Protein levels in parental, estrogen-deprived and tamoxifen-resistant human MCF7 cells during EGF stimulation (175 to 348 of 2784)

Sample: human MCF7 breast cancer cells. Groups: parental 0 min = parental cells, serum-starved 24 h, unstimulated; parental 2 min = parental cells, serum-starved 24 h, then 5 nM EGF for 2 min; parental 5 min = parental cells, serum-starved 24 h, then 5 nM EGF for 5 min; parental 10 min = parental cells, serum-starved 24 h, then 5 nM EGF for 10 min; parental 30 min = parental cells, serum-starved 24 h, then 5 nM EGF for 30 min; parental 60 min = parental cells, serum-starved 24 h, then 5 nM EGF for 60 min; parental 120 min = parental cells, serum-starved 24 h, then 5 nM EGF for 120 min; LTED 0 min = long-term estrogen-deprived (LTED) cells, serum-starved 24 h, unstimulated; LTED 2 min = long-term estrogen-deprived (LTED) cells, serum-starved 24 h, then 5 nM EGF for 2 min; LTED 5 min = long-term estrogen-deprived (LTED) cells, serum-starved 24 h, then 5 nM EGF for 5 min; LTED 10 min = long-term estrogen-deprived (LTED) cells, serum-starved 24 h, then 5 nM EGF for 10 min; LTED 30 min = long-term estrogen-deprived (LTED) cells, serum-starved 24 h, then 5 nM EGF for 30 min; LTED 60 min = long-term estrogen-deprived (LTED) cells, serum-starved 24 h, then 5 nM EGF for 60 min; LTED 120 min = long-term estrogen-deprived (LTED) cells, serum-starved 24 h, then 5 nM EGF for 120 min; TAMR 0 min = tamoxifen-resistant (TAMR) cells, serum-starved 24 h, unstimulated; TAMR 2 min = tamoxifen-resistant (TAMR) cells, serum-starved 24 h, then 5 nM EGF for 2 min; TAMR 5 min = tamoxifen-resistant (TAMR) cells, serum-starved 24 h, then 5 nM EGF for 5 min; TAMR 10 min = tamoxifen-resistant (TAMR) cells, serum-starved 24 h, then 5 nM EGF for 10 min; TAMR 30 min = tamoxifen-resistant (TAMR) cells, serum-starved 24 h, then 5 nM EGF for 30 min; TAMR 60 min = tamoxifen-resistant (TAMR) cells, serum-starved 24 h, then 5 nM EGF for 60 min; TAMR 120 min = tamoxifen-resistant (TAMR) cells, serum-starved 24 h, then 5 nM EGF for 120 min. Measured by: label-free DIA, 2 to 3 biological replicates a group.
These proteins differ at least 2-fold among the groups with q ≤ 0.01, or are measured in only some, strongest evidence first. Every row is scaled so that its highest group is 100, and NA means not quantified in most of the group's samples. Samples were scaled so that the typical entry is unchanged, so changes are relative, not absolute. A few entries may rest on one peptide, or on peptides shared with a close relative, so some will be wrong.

Gene	Protein	parental 0 min	parental 2 min	parental 5 min	parental 10 min	parental 30 min	parental 60 min	parental 120 min	LTED 0 min	LTED 2 min	LTED 5 min	LTED 10 min	LTED 30 min	LTED 60 min	LTED 120 min	TAMR 0 min	TAMR 2 min	TAMR 5 min	TAMR 10 min	TAMR 30 min	TAMR 60 min	TAMR 120 min
CDKN2AIP	CDKN2A-interacting protein	77	75	76	72	76	77	74	28	25	26	23	26	23	26	97	99	94	100	91	91	98
LIMA1	LIM domain and actin-binding protein 1	24	25	24	25	23	23	26	72	69	73	72	71	68	70	95	98	91	100	90	89	96
ACACA	Acetyl-CoA carboxylase 1	28	28	28	27	28	28	28	94	98	97	96	98	100	100	23	24	25	25	26	26	25
NPM3	Nucleoplasmin-3	93	88	94	96	97	100	92	27	27	27	25	27	26	24	91	89	98	86	89	85	91
PRKAR1B	cAMP-dependent protein kinase type I-beta regulatory subunit	70	65	67	71	64	72	73	86	94	93	91	100	99	94	16	18	24	20	18	22	16
EPS8L2	Epidermal growth factor receptor kinase substrate 8-like protein 2	90	96	100	98	94	100	98	79	82	81	75	80	77	74	25	24	24	25	26	25	26
OPHN1	Oligophrenin-1	7	16	21	10	22	18	20	56	57	58	57	58	57	63	81	80	100	88	86	88	90
DHRS2	Dehydrogenase/reductase SDR family member 2, mitochondrial	48	46	44	45	43	47	47	85	91	86	92	97	100	98	8	10	8	8	8	9	8
ATP13A1	Endoplasmic reticulum transmembrane helix translocase	90	98	96	95	97	98	100	24	22	22	23	22	24	24	49	49	51	51	51	52	50
MECP2	Methyl-CpG-binding protein 2	25	27	26	28	25	24	25	84	87	86	90	89	84	89	93	98	99	96	91	91	100
EFHD1	EF-hand domain-containing protein D1	82	78	81	82	73	78	80	21	20	18	20	19	19	22	97	64	85	89	93	100	97
NFIX	Nuclear factor 1 X-type	6	7	6	8	7	NA	NA	19	21	8	29	26	23	28	86	89	80	100	80	91	90
ZNF512	Zinc finger protein 512	52	47	47	46	48	48	49	72	70	98	96	99	91	100	12	12	17	14	12	13	14
AKR1C2	Aldo-keto reductase family 1 member C2	NA	7	NA	4	5	NA	NA	NA	NA	NA	NA	NA	NA	NA	44	27	44	87	89	100	91
ESR1	Estrogen receptor	14	14	13	14	14	14	14	73	97	100	100	98	99	92	20	18	24	21	22	19	21
CD9	CD9 antigen	23	26	25	27	26	23	25	17	17	16	16	16	13	15	80	82	100	88	78	83	85
SEC11C	Signal peptidase complex catalytic subunit SEC11C	50	48	52	45	47	49	52	9	NA	13	15	16	13	NA	80	81	100	75	76	86	79
ST8SIA4	CMP-N-acetylneuraminate-poly-alpha-2,8-sialyltransferase	46	51	47	46	48	51	48	67	55	63	92	98	98	100	NA	9	18	NA	11	NA	12
TACSTD2	Tumor-associated calcium signal transducer 2	25	25	26	25	26	24	25	25	21	21	25	23	22	23	85	95	99	98	91	86	100
RPS6KA3	Ribosomal protein S6 kinase alpha-3	94	100	97	96	99	100	98	26	26	27	26	25	28	26	35	32	30	33	36	37	35
UHRF1	E3 ubiquitin-protein ligase UHRF1	59	59	62	61	60	64	69	100	99	97	96	98	98	100	27	25	27	27	27	27	26
UFSP2	Ufm1-specific protease 2	94	96	97	100	93	97	92	28	25	28	27	28	28	27	63	69	69	64	66	63	61
CPT1A	Carnitine O-palmitoyltransferase 1, liver isoform	52	52	56	56	56	55	56	25	25	26	26	27	26	25	85	98	100	97	91	93	93
TCP11L1	T-complex protein 11-like protein 1	24	19	25	22	24	24	24	28	33	31	31	32	32	27	87	79	76	89	100	90	87
FRMD4A	FERM domain-containing protein 4A	100	84	96	93	92	91	84	NA	NA	NA	NA	NA	3	44	44	37	37	36	45	38	44
TTYH3	Protein tweety homolog 3	85	100	94	90	87	96	90	74	67	72	74	69	72	68	12	12	22	15	19	17	13
STC2	Stanniocalcin-2	11	12	9	12	13	12	15	44	87	78	75	84	93	100	15	17	23	18	18	15	21
FBP1	Fructose-1,6-bisphosphatase 1	21	19	20	21	21	21	21	45	44	43	45	44	45	44	88	84	94	92	100	97	98
EPHA4	Ephrin type-A receptor 4	45	51	48	42	57	55	51	51	62	100	79	79	86	77	17	21	13	14	17	8	18
PREX1	Phosphatidylinositol 3,4,5-trisphosphate-dependent Rac exchanger 1 protein	20	21	21	22	22	19	22	97	98	96	100	96	96	91	32	31	32	36	36	35	37
MTCL2	Microtubule cross-linking factor 2	97	100	98	98	98	100	98	59	58	56	54	61	60	56	28	26	29	25	29	26	27
ANKRD39	Ankyrin repeat domain-containing protein 39	84	100	90	90	89	87	99	54	45	51	42	51	47	45	23	20	24	13	18	16	23
FBP2	Fructose-1,6-bisphosphatase isozyme 2	16	17	16	16	17	20	18	47	44	45	42	38	42	41	86	76	94	94	87	100	100
QSOX2	Sulfhydryl oxidase 2	55	55	55	56	53	55	55	27	27	27	28	26	27	27	92	97	99	99	100	93	98
S100A16	Protein S100-A16	95	93	96	100	95	94	98	28	28	28	26	26	23	23	64	67	65	75	69	71	75
SULT2B1	Sulfotransferase 2B1	77	75	83	82	86	85	86	28	28	27	27	28	26	28	97	86	90	99	100	98	94
TSC22D3	TSC22 domain family protein 3	4	NA	NA	NA	NA	NA	NA	24	18	17	22	17	21	32	100	68	67	91	97	88	84
PLEKHF2	Pleckstrin homology domain-containing family F member 2	27	29	27	26	28	27	26	92	100	87	100	97	96	96	48	45	49	46	48	50	51
LPCAT3	Lysophospholipid acyltransferase 5	17	19	21	20	18	20	20	28	25	28	28	27	30	25	76	92	100	93	98	99	85
ZNF618	Zinc finger protein 618	83	94	88	100	88	95	97	20	7	14	29	NA	23	30	77	63	80	76	79	71	81
TEAD3	Transcriptional enhancer factor TEF-5	23	23	20	18	18	22	18	30	26	27	25	32	27	32	92	86	81	94	99	100	91
THBS1	Thrombospondin-1	16	14	15	8	8	8	10	66	100	85	59	61	68	75	7	13	9	17	9	12	19
GLUL	Glutamine synthetase	76	87	92	87	94	100	99	57	54	57	62	56	61	64	20	20	19	20	19	23	21
L1RE1	LINE-1 retrotransposable element ORF1 protein	81	74	77	77	77	76	79	97	100	100	99	98	95	99	26	30	32	27	28	28	29
LSS	Lanosterol synthase	27	28	28	28	28	30	29	95	92	98	98	100	100	98	27	28	30	28	28	28	28
C6orf136	Uncharacterized protein C6orf136	31	22	28	24	25	30	26	17	22	20	17	18	21	14	55	89	100	90	90	83	89
ADAM15	Disintegrin and metalloproteinase domain-containing protein 15	89	90	87	83	91	86	95	23	18	20	19	19	18	18	79	100	97	95	95	90	100
USP5	Ubiquitin carboxyl-terminal hydrolase 5	46	45	46	46	44	46	45	28	28	27	28	27	27	27	100	91	90	98	99	98	95
NENF	Neudesin	77	76	76	73	76	75	72	29	29	27	29	29	31	29	91	94	91	87	87	100	91
SLC19A2	Thiamine transporter 1	53	58	55	54	58	55	56	11	NA	18	17	18	19	18	100	95	71	92	92	93	90
CTSB	Cathepsin B	97	99	93	95	100	98	91	24	23	25	23	25	24	25	49	48	50	45	45	49	49
CKAP4	Cytoskeleton-associated protein 4	40	40	39	38	39	41	37	30	28	28	29	29	27	28	100	98	98	93	93	98	97
ARMC9	LisH domain-containing protein ARMC9	94	89	93	87	92	92	87	54	100	92	99	86	91	91	18	16	NA	16	18	16	16
TAGLN	Transgelin	4	4	4	4	4	4	4	100	95	100	88	88	84	84	56	49	53	64	61	61	56
IRAK1	Interleukin-1 receptor-associated kinase 1	29	29	29	27	29	28	29	92	95	98	98	100	96	90	75	75	75	79	83	74	79
NRP1	Neuropilin-1	16	20	11	22	20	24	16	32	31	35	23	25	29	27	91	100	94	97	96	93	90
NSFL1C	NSFL1 cofactor p47	43	45	44	43	44	42	43	93	96	96	97	95	97	100	33	28	29	30	29	29	29
FADS1	Acyl-CoA (8-3)-desaturase	26	28	27	27	29	31	29	89	95	93	90	89	92	100	15	14	18	13	15	13	10
GLCCI1	Glucocorticoid-induced transcript 1 protein	16	22	19	17	18	20	18	92	78	86	95	88	95	100	19	16	16	20	19	20	16
TP53I3	Quinone oxidoreductase PIG3	100	96	98	92	98	99	98	92	89	84	86	90	87	85	28	28	29	28	32	28	30
MTR	Methionine synthase	73	73	71	71	71	77	74	93	95	94	97	95	100	98	23	27	38	25	29	29	29
EML2	Echinoderm microtubule-associated protein-like 2	25	27	27	27	27	27	31	98	100	97	95	98	97	95	23	22	23	25	24	25	25
TFAP2C	Transcription factor AP-2 gamma	97	96	94	99	100	95	99	39	35	31	35	31	39	37	22	25	24	24	22	23	25
ETFDH	Electron transfer flavoprotein-ubiquinone oxidoreductase, mitochondrial	41	46	43	44	46	45	46	29	29	28	28	27	28	30	94	87	100	88	91	94	93
GGH	Gamma-glutamyl hydrolase	78	79	86	86	86	93	79	28	29	27	29	28	27	26	100	97	96	93	89	97	90
COX7A2L	Cytochrome c oxidase subunit 7A2-like, mitochondrial	90	95	92	95	92	94	93	31	30	29	26	27	26	26	90	88	100	94	87	97	97
FERMT2	Fermitin family homolog 2	35	37	37	38	35	34	36	92	95	89	93	100	95	92	28	27	25	30	28	31	29
PTPRJ	Receptor-type tyrosine-protein phosphatase eta	25	22	24	24	24	23	24	63	64	68	66	64	66	66	95	97	97	97	93	100	96
LRRC58	Leucine-rich repeat-containing protein 58	9	9	9	10	9	12	14	13	10	18	15	16	16	17	81	82	66	98	94	100	94
IRF9	Interferon regulatory factor 9	91	95	86	100	100	81	100	NA	NA	NA	NA	NA	8	5	NA	NA	NA	14	18	NA	19
NOM1	Nucleolar MIF4G domain-containing protein 1	100	96	97	97	95	91	96	28	30	28	31	29	29	29	72	67	71	68	70	71	66
ZNF185	Zinc finger protein 185	39	39	37	39	38	34	39	88	98	95	100	83	87	97	24	22	20	22	22	21	21
ABHD11	sn-1-specific diacylglycerol lipase ABHD11	69	66	71	72	66	71	69	29	29	30	30	29	30	30	90	99	100	92	93	89	92
BCL6	B-cell lymphoma 6 protein	9	6	6	NA	7	NA	NA	13	NA	NA	10	NA	6	6	93	53	84	90	100	82	88
NR3C1	Glucocorticoid receptor	62	61	63	61	60	60	60	96	89	95	100	95	95	94	30	29	26	31	28	24	31
TDRD1	Tudor domain-containing protein 1	1	2	1	2	1	1	1	NA	NA	NA	NA	NA	NA	NA	NA	100	NA	NA	NA	NA	NA
TUFT1	Tuftelin	26	23	25	16	22	22	23	55	65	71	58	62	70	100	77	75	70	73	73	70	83
LDAH	Lipid droplet-associated hydrolase	61	69	69	65	61	65	66	25	29	31	26	30	30	26	95	100	100	97	100	83	91
ATP1B3	Sodium/potassium-transporting ATPase subunit beta-3	34	29	33	33	31	33	32	52	52	52	52	52	53	52	87	99	100	92	97	100	95
CHPT1	Cholinephosphotransferase 1	69	76	71	69	76	67	72	24	NA	23	21	23	20	24	100	96	91	91	82	84	97
HIBADH	3-hydroxyisobutyrate dehydrogenase, mitochondrial	34	31	33	30	32	34	31	94	92	98	100	97	98	100	37	40	39	38	39	37	37
HMGN5	High mobility group nucleosome-binding domain-containing protein 5	18	21	18	19	18	19	19	93	100	70	75	76	75	69	18	20	18	19	16	16	18
SIAH2	E3 ubiquitin-protein ligase SIAH2	84	100	81	86	83	89	88	24	26	30	46	28	42	48	NA	9	NA	11	NA	NA	NA
ACAT1	Acetyl-CoA acetyltransferase, mitochondrial	62	63	63	65	61	62	59	33	33	31	31	33	30	31	94	91	100	90	90	91	95
OBSL1	Obscurin-like protein 1	10	14	12	15	13	12	14	47	53	41	43	42	83	100	NA	7	NA	9	NA	NA	NA
STAT2	Signal transducer and activator of transcription 2	88	78	84	89	84	93	88	89	94	98	100	99	97	97	19	21	32	24	25	22	26
IQGAP3	Ras GTPase-activating-like protein IQGAP3	81	80	83	83	75	81	79	95	94	98	93	100	97	94	24	25	24	22	24	23	23
PRCP	Lysosomal Pro-X carboxypeptidase	40	43	43	41	41	43	43	28	27	29	26	28	26	28	87	88	100	88	86	89	92
COPG2	Coatomer subunit gamma-2	92	95	97	97	99	97	100	33	33	34	34	35	34	30	88	89	89	96	94	94	93
MVD	Diphosphomevalonate decarboxylase	42	42	41	43	43	41	43	89	91	94	100	92	96	95	32	31	30	34	33	32	32
ISG20	Interferon-stimulated gene 20 kDa protein	86	93	100	89	100	74	90	7	NA	7	7	6	NA	8	NA	5	NA	NA	NA	NA	15
BCAM	Basal cell adhesion molecule	21	23	22	23	22	22	23	97	100	95	100	99	99	94	46	43	51	49	50	48	51
CDH3	Cadherin-3	NA	NA	11	13	12	13	NA	26	17	20	25	25	24	21	86	90	90	84	98	79	100
NVL	Nuclear valosin-containing protein-like	44	43	40	43	42	42	42	99	100	100	96	97	100	99	28	31	27	30	30	30	30
RAB39B	Ras-related protein Rab-39B	20	20	21	21	23	21	24	94	96	100	91	95	93	90	38	45	46	41	44	45	38
PTGR1	Prostaglandin reductase 1	94	83	93	89	91	100	93	57	63	60	61	64	64	66	31	28	26	32	32	28	28
ENO2	Gamma-enolase	18	14	14	18	14	16	15	38	33	33	37	38	39	39	100	69	99	76	95	99	88
MGST1	Microsomal glutathione S-transferase 1	34	38	40	37	43	37	44	99	100	85	88	96	86	93	24	24	22	23	22	25	22
ELF1	ETS-related transcription factor Elf-1	73	72	72	72	70	71	70	72	87	88	86	90	90	100	18	18	27	15	20	15	20
SLC38A2	Sodium-coupled neutral amino acid symporter 2	21	23	21	22	22	22	22	49	55	53	48	56	60	53	89	79	74	93	94	100	91
ETHE1	Persulfide dioxygenase ETHE1, mitochondrial	83	83	82	81	84	85	84	93	93	93	98	95	97	100	26	29	36	29	29	29	30
IGSF3	Immunoglobulin superfamily member 3	22	23	23	23	24	22	23	99	97	97	100	97	97	95	50	56	69	55	57	54	58
ABHD17C	Alpha/beta hydrolase domain-containing protein 17C	17	14	12	15	14	13	19	49	35	51	43	61	44	42	69	77	95	74	88	100	91
FANCI	Fanconi anemia group I protein	55	56	58	55	58	58	61	95	100	100	98	98	99	92	28	32	33	31	32	34	31
PLEKHF1	Pleckstrin homology domain-containing family F member 1	10	15	13	13	10	10	12	55	87	85	84	87	85	87	85	79	83	97	84	86	100
FAM50A	Protein FAM50A	32	32	32	32	34	33	30	93	95	90	94	86	92	94	99	91	83	89	96	100	94
UBL3	Ubiquitin-like protein 3	98	100	99	91	99	98	98	80	80	80	80	74	79	82	23	26	21	25	24	24	25
LIN7A	Protein lin-7 homolog A	74	80	77	73	76	74	69	91	90	98	100	98	93	94	24	28	23	28	27	23	29
PNMA1	Paraneoplastic antigen Ma1	60	68	67	65	65	69	75	57	73	98	93	92	91	100	13	13	24	11	12	NA	16
PYCARD	Apoptosis-associated speck-like protein containing a CARD	96	96	99	100	100	100	99	71	75	73	76	76	71	75	26	25	27	28	30	27	27
ZNF280D	Zinc finger protein 280D	35	40	38	40	42	40	39	78	92	93	90	87	92	100	25	21	28	22	16	17	22
SLC2A1	Solute carrier family 2, facilitated glucose transporter member 1	89	99	96	95	100	96	90	25	23	27	28	24	26	29	26	26	24	21	24	24	27
DPYSL2	Dihydropyrimidinase-related protein 2	31	33	33	31	33	35	32	100	95	97	97	97	99	100	28	27	27	28	28	31	29
CALCOCO1	Calcium-binding and coiled-coil domain-containing protein 1	36	36	36	32	37	37	33	92	90	91	75	94	97	100	NA	NA	NA	NA	NA	NA	13
FUNDC2	FUN14 domain-containing protein 2	25	24	30	30	27	30	31	89	96	76	78	100	84	87	93	86	90	97	85	83	92
PGM5	Phosphoglucomutase-like protein 5	28	29	27	26	29	27	23	13	9	12	13	13	15	13	74	73	77	87	88	100	87
CTSC	Dipeptidyl peptidase 1	48	48	46	47	49	48	50	32	28	27	28	28	30	30	95	99	96	97	97	98	100
ME2	NAD-dependent malic enzyme, mitochondrial	96	95	100	97	96	97	92	32	31	32	32	31	32	32	56	61	61	58	61	63	57
TMLHE	Trimethyllysine dioxygenase, mitochondrial	24	25	22	23	27	24	23	88	96	88	94	100	98	88	88	84	94	81	95	91	95
MAZ	Myc-associated zinc finger protein	33	39	39	39	38	32	37	75	95	96	100	91	77	96	24	21	24	23	21	20	22
RETSAT	All-trans-retinol 13,14-reductase	64	65	67	59	62	66	64	100	92	94	93	97	92	87	31	31	36	30	29	27	32
NSDHL	Sterol-4-alpha-carboxylate 3-dehydrogenase, decarboxylating	32	31	33	33	33	33	33	97	97	95	91	100	99	92	80	92	98	89	92	91	87
NAB2	NGFI-A-binding protein 2	95	99	93	91	95	100	90	48	47	47	45	42	48	59	31	25	26	25	25	26	31
PDCD4	Programmed cell death protein 4	100	94	98	96	82	76	73	32	32	31	30	26	26	22	40	40	45	43	43	36	36
CAPN2	Calpain-2 catalytic subunit	86	85	90	95	91	91	100	21	18	15	31	29	26	29	NA	NA	13	11	11	NA	15
NT5DC3	5'-nucleotidase domain-containing protein 3	92	86	97	91	100	98	99	21	24	26	29	29	22	25	47	52	47	45	50	49	42
GPC4	Glypican-4	22	29	24	27	24	30	23	49	68	83	84	100	85	84	13	14	14	14	12	13	14
MLKL	Mixed lineage kinase domain-like protein	90	97	93	100	96	97	99	24	26	30	28	23	27	26	44	41	47	42	45	44	43
TMEM106B	Transmembrane protein 106B	36	43	39	38	38	37	40	71	99	98	76	100	89	84	17	22	19	17	18	16	18
LXN	Latexin	20	19	18	17	19	17	18	98	100	97	91	90	94	93	52	42	43	48	48	40	43
CPD	Carboxypeptidase D	72	73	75	76	73	73	75	31	33	32	30	28	30	32	88	96	100	90	94	84	95
LRCH4	Leucine-rich repeat and calponin homology domain-containing protein 4	33	34	31	30	40	35	29	82	100	84	84	89	86	89	22	23	24	26	26	24	23
CYP1A1	Cytochrome P450 1A1	NA	NA	NA	NA	NA	NA	NA	84	100	87	91	83	94	81	3	5	7	6	9	NA	7
POLR1A	DNA-directed RNA polymerase I subunit RPA1	59	60	61	60	58	59	61	91	91	91	94	96	100	92	31	36	35	34	33	33	33
HEXB	Beta-hexosaminidase subunit beta	100	92	92	90	90	89	94	33	34	32	33	33	33	32	88	89	88	80	83	90	89
ATP6AP1	V-type proton ATPase subunit S1	34	32	36	35	36	36	35	77	82	78	78	81	82	79	89	100	90	89	98	96	95
MPDU1	Mannose-P-dolichol utilization defect 1 protein	94	85	97	93	100	92	100	30	30	32	30	29	30	28	71	86	75	80	85	85	76
ATP2B1	Plasma membrane calcium-transporting ATPase 1	30	33	31	31	31	31	29	61	56	60	58	59	60	55	92	98	100	92	98	94	96
CAPG	Macrophage-capping protein	100	92	99	91	100	92	86	25	25	23	26	25	24	23	24	25	25	25	26	25	27
PER1	Period circadian protein homolog 1	31	41	32	37	35	32	30	9	13	3	20	NA	24	27	100	73	73	93	86	94	86
HECTD1	E3 ubiquitin-protein ligase HECTD1	53	54	54	53	56	56	58	92	96	95	99	94	95	100	20	22	33	22	24	22	28
VAMP2	Vesicle-associated membrane protein 2	74	87	80	78	93	90	81	12	NA	9	16	28	27	NA	93	100	98	88	90	89	86
MAFG	Transcription factor MafG	17	15	16	22	18	16	18	36	32	34	28	33	34	33	85	89	100	82	80	88	81
MID1IP1	Mid1-interacting protein 1	20	17	19	21	17	19	23	100	79	71	84	71	74	91	NA	NA	NA	NA	NA	NA	NA
IGSF8	Immunoglobulin superfamily member 8	86	88	92	84	100	93	95	19	12	22	20	17	17	28	NA	19	19	18	18	16	19
GPC6	Glypican-6	74	77	81	100	78	94	85	22	25	15	33	22	25	24	14	13	12	16	NA	NA	18
PANK3	Pantothenate kinase 3	33	32	31	32	29	34	30	70	91	95	93	90	96	100	16	16	27	16	21	20	21
INPP4B	Inositol polyphosphate 4-phosphatase type II	42	43	41	45	43	43	42	98	96	94	96	100	94	95	34	33	32	34	35	35	34
DOCK1	Dedicator of cytokinesis protein 1	97	99	95	96	100	92	98	NA	NA	NA	NA	NA	11	NA	65	58	70	70	77	79	58
FANCD2	Fanconi anemia group D2 protein	45	45	47	48	49	46	52	97	100	97	95	100	95	83	26	28	27	29	28	25	27
BRIP1	Fanconi anemia group J protein	71	72	72	72	74	76	81	89	94	92	94	86	98	100	30	30	28	30	28	28	28
USP11	Ubiquitin carboxyl-terminal hydrolase 11	45	49	47	48	49	51	51	93	98	96	100	92	97	95	25	25	29	28	32	29	30
SCCPDH	Saccharopine dehydrogenase-like oxidoreductase	41	41	39	39	40	41	44	33	32	32	32	34	31	31	99	97	94	89	91	100	96
BCAP31	B-cell receptor-associated protein 31	30	34	31	31	31	33	33	88	100	92	95	93	83	91	88	83	91	89	78	83	81
MICALL2	MICAL-like protein 2	64	69	61	59	60	58	61	91	93	100	95	93	89	94	32	29	30	31	21	24	28
GLO1	Lactoylglutathione lyase	18	19	18	20	19	20	18	29	25	26	29	29	29	30	94	80	84	66	100	92	79
HEATR3	HEAT repeat-containing protein 3	46	50	51	49	49	51	49	30	29	31	32	30	28	31	84	89	84	93	100	95	92
TPM4	Tropomyosin alpha-4 chain	25	23	24	25	24	24	25	60	76	63	60	63	61	56	98	92	90	98	99	100	97
PCDH1	Protocadherin-1	14	13	NA	11	14	NA	NA	61	54	59	74	73	76	77	100	92	94	98	95	92	99
NECTIN1	Nectin-1	94	94	95	92	100	98	99	56	52	57	53	53	59	55	31	26	38	30	33	37	32
ITPK1	Inositol-tetrakisphosphate 1-kinase	93	85	92	89	100	94	93	45	44	44	44	44	46	41	25	25	26	26	28	26	26
KCTD21	BTB/POZ domain-containing protein KCTD21	29	29	32	35	32	34	37	100	80	78	74	77	71	72	16	19	19	20	20	19	19
TXNRD1	Thioredoxin reductase 1, cytoplasmic	31	31	32	31	31	32	30	41	42	40	41	39	37	38	95	89	77	94	91	100	92
RIGI	Antiviral innate immune response receptor RIG-I	97	100	83	99	99	97	97	28	28	26	24	25	27	27	20	21	20	18	19	18	24
BCL3	B-cell lymphoma 3 protein	26	21	22	23	26	21	16	23	22	18	23	23	19	16	80	76	87	85	90	83	100
TPBG	Trophoblast glycoprotein	92	92	95	95	97	100	96	34	32	32	34	31	34	33	24	26	35	31	28	30	30
ATG9A	Autophagy-related protein 9A	62	66	70	62	66	66	69	28	30	32	28	29	28	28	94	98	100	98	96	89	92
VAMP8	Vesicle-associated membrane protein 8	76	85	82	84	87	80	84	32	31	32	30	27	26	29	94	100	96	97	93	85	97
UNC119	Protein unc-119 homolog A	100	93	91	84	86	92	85	28	28	28	28	34	28	27	28	27	31	27	30	28	27
KLRG2	Killer cell lectin-like receptor subfamily G member 2	78	100	79	90	89	68	83	15	11	20	17	16	19	23	17	22	26	17	15	12	16
IFIH1	Interferon-induced helicase C domain-containing protein 1	90	97	98	100	98	98	97	NA	NA	NA	NA	NA	NA	NA	NA	5	47	NA	NA	19	NA
N4BP2	NEDD4-binding protein 2	46	53	50	56	50	54	54	63	48	92	93	93	100	92	32	18	34	22	31	32	18
INF2	Inverted formin-2	98	95	90	94	98	100	99	66	66	66	68	67	67	65	37	34	34	34	34	33	34
EDRF1	Erythroid differentiation-related factor 1	78	71	74	72	67	76	78	55	75	97	92	100	92	86	18	21	24	13	16	14	16